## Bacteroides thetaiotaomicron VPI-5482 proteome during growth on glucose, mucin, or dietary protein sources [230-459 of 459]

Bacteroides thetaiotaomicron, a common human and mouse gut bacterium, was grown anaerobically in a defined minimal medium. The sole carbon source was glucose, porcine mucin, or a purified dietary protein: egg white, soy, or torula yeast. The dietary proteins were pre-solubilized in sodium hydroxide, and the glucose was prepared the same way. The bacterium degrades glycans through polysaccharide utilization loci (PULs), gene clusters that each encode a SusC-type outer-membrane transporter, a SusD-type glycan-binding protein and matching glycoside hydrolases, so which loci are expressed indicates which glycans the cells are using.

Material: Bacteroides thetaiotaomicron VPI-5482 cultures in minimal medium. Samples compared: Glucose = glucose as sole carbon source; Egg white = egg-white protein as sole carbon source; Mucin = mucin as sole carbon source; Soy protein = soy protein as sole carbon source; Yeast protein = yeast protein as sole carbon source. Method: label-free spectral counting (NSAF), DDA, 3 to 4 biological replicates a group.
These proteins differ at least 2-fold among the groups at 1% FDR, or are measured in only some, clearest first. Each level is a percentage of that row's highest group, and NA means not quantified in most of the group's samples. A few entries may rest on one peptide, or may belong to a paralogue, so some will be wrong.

symbol	protein_name	Glucose	Egg white	Mucin	Soy protein	Yeast protein
rpmE2	Large ribosomal subunit protein bL31B	100	24	31	23	50
BT_2662	Alpha-galactosidase (EC 3.2.1.22) (Melibiase)	28	68	77	68	100
BT_3801	RteB, two-component system response regulator	18	100	100	97	88
rnfG	Ion-translocating oxidoreductase complex subunit G (EC 7.-.-.-) (Rnf electron transport complex subunit G)	19	22	100	90	78
BT_0329	Ketoisovalerate oxidoreductase subunit vorA	100	38	29	32	34
BT_4756	Response regulatory domain-containing protein	20	100	68	71	56
BT_3724	Cationic outer membrane protein	100	34	31	33	36
BT_1008	Xylanase	NA	100	65	100	16
BT_4405	SusD homolog	NA	100	38	42	NA
BT_0258	Putative glucosamine-6-phosphate deaminase-like protein BT_0258	37	64	100	61	52
rpmG	Large ribosomal subunit protein bL33	100	30	29	30	45
BT_0408	YtxH domain-containing protein	25	100	84	78	51
BT_4755	Putative two-component system sensor histidine kinase, putative heat shock protein	22	72	100	81	57
BT_1448	Biotin carboxyl carrier protein	NA	100	95	53	17
BT_2157	3-keto-disaccharide hydrolase	61	27	42	38	100
BT_2274	Translation initiation factor IF-2	18	95	100	93	60
BT_3358	3-oxoacyl-[acyl-carrier-protein] synthase 2 (EC 2.3.1.179)	100	37	38	40	41
ppk	Polyphosphate kinase (EC 2.7.4.1) (ATP-polyphosphate phosphotransferase) (Polyphosphoric acid kinase)	21	100	85	60	42
BT_2812	Alkyl hydroperoxide reductase C (EC 1.11.1.26) (Peroxiredoxin) (Thioredoxin peroxidase)	100	27	28	31	33
gmd	GDP-mannose 4,6-dehydratase (EC 4.2.1.47) (GDP-D-mannose dehydratase)	100	36	39	35	41
recX	Regulatory protein RecX	100	33	29	39	26
BT_2389	Putative transport protein	23	92	100	100	73
rplN	Large ribosomal subunit protein uL14	100	35	41	56	82
hppA	Putative K(+)-stimulated pyrophosphate-energized sodium pump	NA	100	88	58	33
BT_2430	Hexokinase type III	32	100	82	81	44
BT_2043	DUF6249 domain-containing protein	100	30	42	27	25
BT_1746	AAA_14 domain-containing protein	25	83	100	72	62
BT_1953	Putative TonB-linked outer membrane receptor	100	54	33	35	27
BT_2268	SusC homolog	100	32	38	36	62
BT_1284	Putative endo-beta-N-acetylglucosaminidase F1 (Mannosyl-glycoprotein endo-beta-N-acetyl-glucosaminidase F1)	NA	21	NA	100	NA
BT_1100	Alpha-glucan phosphorylase	35	79	100	60	37
BT_0317	SusC homolog	NA	91	100	38	NA
sucC	Succinate--CoA ligase [ADP-forming] subunit beta	30	91	100	82	63
BT_0860	Putative ABC transporter ATP-binding protein	NA	100	23	20	NA
metK	S-adenosylmethionine synthase	32	28	33	38	100
BT_1784	DUF4286 family protein	30	99	100	90	45
BT_0770	YhcH/YjgK/YiaL family protein	34	100	78	88	74
BT_1272	FucR	NA	44	100	56	24
xylA	Xylose isomerase	34	79	89	100	67
BT_2807	Glycoside hydrolase, family 35	NA	21	32	27	100
BT_1578	Putative metal dependent hydrolase	100	86	90	67	32
BT_3902	Putative transport-related membrane protein	22	55	100	76	65
ribBA	Riboflavin biosynthesis protein RibBA	100	42	46	48	57
uxuA	Mannonate dehydratase	35	79	100	79	81
BT_1294	Glycogen [starch] synthase, glycosyltransferase	30	100	90	88	71
frr	Ribosome-recycling factor	100	38	45	33	59
BT_1955	Putative cell wall biogenesis protein	100	34	26	27	27
BT_4188	Enoyl-[acyl-carrier-protein] reductase	100	38	39	45	52
BT_0334	Tetratricopeptide repeat protein	100	44	25	26	42
BT_4345	30S ribosomal protein S1	100	38	44	46	76
BT_2253	Putative outer membrane protein TolC	29	90	78	100	95
BT_3661	Alpha-glucosidase	NA	35	32	100	29
BT_0679	Cation efflux system protein czcB	84	58	100	40	82
nusA	Transcription termination/antitermination protein NusA	100	41	41	42	59
BT_2269	SusD homolog	100	32	39	35	70
BT_0776	DUF362 domain-containing protein	27	64	94	80	100
cobB	NAD-dependent protein deacylase	31	100	89	76	51
nrfA	Cytochrome c-552	NA	30	71	100	19
leuB	3-isopropylmalate dehydrogenase	100	35	31	32	48
BT_0914a	DUF4295 domain-containing protein	100	39	47	45	75
BT_1828	Conserved protein, with a weak D-galactarate dehydratase/altronate hydrolase domain	70	100	77	74	26
BT_3680	SusC homolog	NA	NA	NA	100	21
BT_1328	DUF3078 domain-containing protein	23	100	97	73	53
BT_1916	Putative methylmalonyl-CoA decarboxylase biotin	100	39	49	46	27
BT_1433	Putative oxidoreductase	33	89	100	91	76
BT_0656	RHS repeat protein	100	21	NA	NA	34
BT_4508	SEC-C motif-containing protein	33	92	100	93	58
BT_0460	Beta-hexosaminidase	NA	67	100	25	NA
BT_0923	Putative periplasmic protein	100	18	NA	NA	NA
rpsJ	Small ribosomal subunit protein uS10	100	41	48	43	59
BT_1642	AAA-ATPase_like domain-containing protein	32	89	100	88	59
BT_1625	Putative exported fucosidase	NA	75	100	37	40
BT_0572	Acetohydroxyacid synthase small subunit Related	34	73	84	75	100
BT_2402	Phosphoglycerate mutase	100	48	29	31	64
hisG	ATP phosphoribosyltransferase	34	64	54	70	100
rpsN	Small ribosomal subunit protein uS14	100	46	50	51	56
BT_4536	DUF5655 domain-containing protein	31	60	82	100	86
BT_0781	DUF169 domain-containing protein	27	82	100	62	53
BT_0792	Xylulose kinase (Xylulokinase)	27	75	81	100	50
BT_0083	HEPN_RiboL-PSP domain-containing protein	35	100	85	92	63
lpxK	Tetraacyldisaccharide 4'-kinase	31	97	100	87	97
BT_1757	Fructokinase	94	57	47	100	34
BT_1104	Small heat shock protein	100	57	66	37	34
rbfA	Ribosome-binding factor A	100	49	37	36	71
BT_1871	Retaining alpha-galactosidase	31	52	59	75	100
BT_1537	Putative NADH dehydrogenase	43	100	73	73	36
tpiA	Triosephosphate isomerase	100	55	45	50	55
rpmH	Large ribosomal subunit protein bL34	100	45	55	47	82
BT_2040	Putative outer membrane efflux protein	27	92	89	88	100
BT_0486	Altronate hydrolase	39	47	100	75	45
BT_1760	Glycoside hydrolase family 32	30	NA	NA	100	NA
BT_2380	Putative oxidoreductase	100	93	76	76	30
BT_3470	Putative dehydrogenase	31	77	100	83	90
AB6-1_Cage3_bin.98_02280		100	43	43	53	68
atpF	ATP synthase subunit b	43	39	89	61	100
BT_3971	Glutathione peroxidase	36	100	78	76	36
BT_2207	tRNA threonylcarbamoyladenosine biosynthesis protein TsaE (t(6)A37 threonylcarbamoyladenosine biosynthesis protein TsaE)	100	44	39	30	32
BT_1435	YtxH domain-containing protein	100	41	40	37	59
BT_0498	Calycin-like beta-barrel domain-containing protein	100	30	NA	31	35
nusG	Transcription termination/antitermination protein NusG	100	39	50	56	68
BT_1488	Putative cell surface protein	100	NA	NA	NA	29
BT_3802	Peptidyl-prolyl cis-trans isomerase (PPIase) (EC 5.2.1.8)	100	43	51	50	63
BT_1370	NAD dependent nucleotide-diphosphate-sugar epimerase	38	63	100	71	65
BT_0298	Cation efflux system protein (Outer membrane protein)	33	35	98	45	100
BT_1222	6-phosphogluconate dehydrogenase, decarboxylating (EC 1.1.1.44)	45	100	84	76	63
BT_1627	Beta-hexosaminidase	NA	42	100	NA	NA
BT_0701	Putative ATPase/kinase	34	72	100	63	86
BT_1493	N-acetyltransferase domain-containing protein	100	83	67	58	31
atpD	ATP synthase subunit beta	47	70	100	94	95
BT_3936	prephenate dehydratase (EC 4.2.1.51)	100	53	36	38	60
rimP	Ribosome maturation factor RimP	100	48	47	40	57
BT_0685	Putative Na+/H+ exchanger	32	83	97	100	60
BT_3745	PCMD domain-containing protein	100	53	40	66	90
BT_3263	deoxyribose-phosphate aldolase (EC 4.1.2.4) (2-deoxy-D-ribose 5-phosphate aldolase)	100	45	53	49	52
BT_2826	Two-component system sensor histidine kinase/response regulator, hybrid (One component system)	34	100	95	99	75
BT_3933	Chorismate mutase/prephenate dehydratase (TyrA)	35	93	84	100	70
BT_4310	NADPH-dependent glutamate synthase small chain	100	55	47	62	69
rplC	Large ribosomal subunit protein uL3	100	45	52	46	76
BT_1152	D-3-phosphoglycerate dehydrogenase	100	46	47	43	49
BT_3743	DUF5018 domain-containing protein	78	46	45	57	100
atpG	ATP synthase gamma chain	45	65	100	90	89
BT_1798	DUF4925 domain-containing protein	66	33	61	100	67
guaB	Inosine-5'-monophosphate dehydrogenase (IMP dehydrogenase) (IMPD) (IMPDH) (EC 1.1.1.205)	100	45	56	58	89
BT_3723	Putative outer membrane protein OmpH	100	39	41	40	65
BT_1194	Outer membrane protein, OmpA family	100	50	35	39	46
BT_0484	SusD homolog	NA	100	64	57	32
BT_1365	DUF3127 domain-containing protein	100	48	45	44	74
psd	Phosphatidylserine decarboxylase proenzyme	100	42	36	38	63
gpmA1	2,3-bisphosphoglycerate-dependent phosphoglycerate mutase 1	43	87	100	67	48
BT_0807	DnaK suppressor protein, putative	100	47	47	44	64
BT_1630	SusD homolog	NA	100	43	NA	NA
BT_3054	Succinate dehydrogenase flavoprotein subunit	100	48	48	51	66
BT_3692	phosphate acetyltransferase (EC 2.3.1.8)	35	82	100	83	94
BT_3410	UPF0145 protein BT_3410	89	35	100	54	48
rplS	Large ribosomal subunit protein bL19	100	45	45	58	80
BT_1494	Fer4_19 domain-containing protein	39	100	60	61	40
BT_3999	Membrane-bound lytic murein transglycosylase D presursor	92	45	52	62	100
BT_2229	Thioredoxin	100	51	46	50	58
BT_2782	Long-chain-fatty-acid--CoA ligase	37	78	74	99	100
rpmB	Large ribosomal subunit protein bL28	100	44	53	50	73
gpmI	2,3-bisphosphoglycerate-independent phosphoglycerate mutase	100	44	49	58	53
groES	Co-chaperonin GroES	100	44	58	46	44
BT_1297	V-type ATP synthase subunit D	39	81	85	64	100
BT_4614	META domain-containing protein	100	45	46	48	56
gcvT	Aminomethyltransferase	NA	74	100	64	44
hflX	GTPase HflX (GTP-binding protein HflX)	40	84	79	100	98
rplU	Large ribosomal subunit protein bL21	100	43	52	49	76
trpC	Indole-3-glycerol phosphate synthase	99	61	46	67	100
BT_2691	Methenyltetrahydrofolate cyclohydrolase	NA	89	100	29	NA
BT_0955	HlyD_D23 domain-containing protein	100	41	41	46	39
BT_3560	TonB-dependent receptor	100	48	55	52	56
trpD	Anthranilate phosphoribosyltransferase	90	70	38	68	100
BT_1185	OmpA-related protein	100	70	63	49	50
BT_1685	Lactoylglutathione lyase and related protein	100	44	49	45	68
BT_0532	Anthranilate synthase component I	100	68	47	75	79
BT_0883	zf-RING_7 domain-containing protein	100	45	54	61	68
nqrC	Na(+)-translocating NADH-quinone reductase subunit C	100	43	44	54	62
rpsQ1	Small ribosomal subunit protein uS17A	100	48	54	51	77
pyrH	Uridylate kinase	100	44	52	49	49
BT_3872	Pseudouridine synthase (EC 5.4.99.-)	100	42	54	52	72
BT_3311	SusD homolog	NA	NA	37	NA	100
rplB	Large ribosomal subunit protein uL2	100	47	59	58	88
msrA	Multifunctional fusion protein	100	64	72	51	45
ychF	Ribosome-binding ATPase YchF	100	48	56	50	57
BT_0187	Possible Pirin family protein	100	68	58	45	50
BT_0680	Cation efflux system protein czcA	54	57	100	48	94
BT_2257	Lipoprotein, putative	100	51	44	54	63
ahcY	Adenosylhomocysteinase	90	44	54	56	100
BT_3193	Putative coenzyme A transferase	100	47	54	51	76
nqrA	Na(+)-translocating NADH-quinone reductase subunit A	100	50	52	55	82
rplP	Large ribosomal subunit protein uL16	61	49	60	67	100
tal	Probable transaldolase	46	100	89	87	56
BT_2687	Cation efflux system protein	100	48	65	73	68
BT_2077	Acetolactate synthase (EC 2.2.1.6)	100	55	47	55	56
BT_1530	Putative outer membrane protein OprM	NA	100	57	88	82
BT_1532	ABC transporter permease	NA	100	54	74	77
BT_0013	PBECR2 domain-containing protein	NA	47	35	79	100
BT_1535	ABC transporter ATP-binding protein	NA	100	56	78	81
BT_1536	ABC transporter permease	NA	100	52	88	85
AB6-1_Cage3_bin.98_02252		100	NA	NA	NA	37
BT_1533	Putative ABC transporter permease component	NA	100	55	83	83
BT_1464	Putative acetyltransferase, (GNAT) family	NA	100	83	61	49
BT_3529	Aldose 1-epimerase (EC 5.1.3.3)	NA	79	100	80	45
BT_1043	SusD homolog	NA	100	63	NA	NA
BT_1583	Thioredoxin domain-containing protein	NA	57	48	50	100
BT_3153	Putative DNA-binding protein	NA	60	NA	100	NA
BT_3979	Putative methyltransferase	NA	100	96	92	58
BT_3185	PH domain-containing protein	NA	100	56	57	NA
BT_2361	HTH cro/C1-type domain-containing protein	NA	69	100	98	68
BT_1044	Putative secreted endoglycosidase, GH family 18	NA	100	81	NA	NA
BT_1629	DUF5006 domain-containing protein	NA	100	76	NA	NA
BT_1045	Concanavalin A-like lectin/glucanase	NA	100	94	NA	NA
BT_3862	Endo-alpha-mannosidase	NA	NA	NA	NA	100
BT_3682	DUF4361 domain-containing protein	NA	NA	NA	100	NA
BT_4654	ROK family transcriptional repressor, with glucokinase domain	NA	NA	100	NA	NA
BT_4410	Heparinase	NA	NA	100	NA	NA
AB5-1_Cage3_bin.41_01651		NA	NA	NA	NA	100
BT_2201	SusD homolog	NA	NA	NA	NA	100
BT_4708	SusD homolog	NA	NA	NA	100	NA
BT_4652	Oligosaccharide lyase	NA	NA	100	NA	NA
BT_4711	F5/8 type C domain-containing protein	NA	NA	NA	100	NA
BT_3679	IPT/TIG domain-containing protein	NA	NA	NA	100	NA
BT_0362	SusC homolog	NA	NA	NA	100	NA
chonabc	Chondroitin sulfate ABC exolyase	NA	NA	100	NA	NA
BT_3858	Alpha-1,2-mannosidase	NA	NA	NA	NA	100
BT_3328	DUF4955 domain-containing protein	NA	NA	100	NA	NA
BT_0360	Putative arabinan endo-1,5-alpha-L-arabinosidase	NA	NA	NA	100	NA
BT_0363	SusD homolog	NA	NA	NA	100	NA
BT_3314	Thermostable beta-glucosidase B	NA	NA	NA	NA	100
BT_4710	Concanavalin A-like lectin/glucanase	NA	NA	NA	100	NA
BT_4668	Arabinogalactan endo-beta-1,4-galactanase (EC 3.2.1.89)	NA	NA	NA	100	NA
BT_3330	DUF5017 domain-containing protein	NA	NA	100	NA	NA
BT_4655	Tat pathway signal sequence	NA	NA	100	NA	NA
BT_3855	SusD homolog	NA	NA	NA	NA	100
BT_4670	SusD homolog	NA	NA	NA	100	NA
BT_4659	SusD homolog	NA	NA	100	NA	NA
BT_2479	Iron-regulated protein A	100	NA	NA	NA	NA
BT_3681	SusD homolog	NA	NA	NA	100	NA
BT_4187	Exo-poly-alpha-D-galacturonosidase	NA	NA	NA	100	NA
BT_3859	GxGYxY motif-containing protein	NA	NA	NA	NA	100
BT_0361	SusD homolog	NA	NA	NA	100	NA
BT_4669	DUF5114 domain-containing protein	NA	NA	NA	100	NA
BT_4707	SusC homolog	NA	NA	NA	100	NA
BT_1276	Rhamnose mutarotase	NA	NA	100	NA	NA
BT_3350	Chondroitin sulfate ABC lyase (Chondroitin ABC eliminase) (Chondroitin ABC lyase) (Chondroitinase ABC)	NA	NA	100	NA	NA
BT_4675	Heparin lyase I	NA	NA	100	NA	NA
BT_3860	Concanavalin A-like lectin/glucanase	NA	NA	NA	NA	100
BT_4658	Glucuronyl hydrolase	NA	NA	100	NA	NA
BT_3856	DUF3823 domain-containing protein	NA	NA	NA	NA	100
BT_3857	Flavodoxin-like protein	NA	NA	NA	NA	100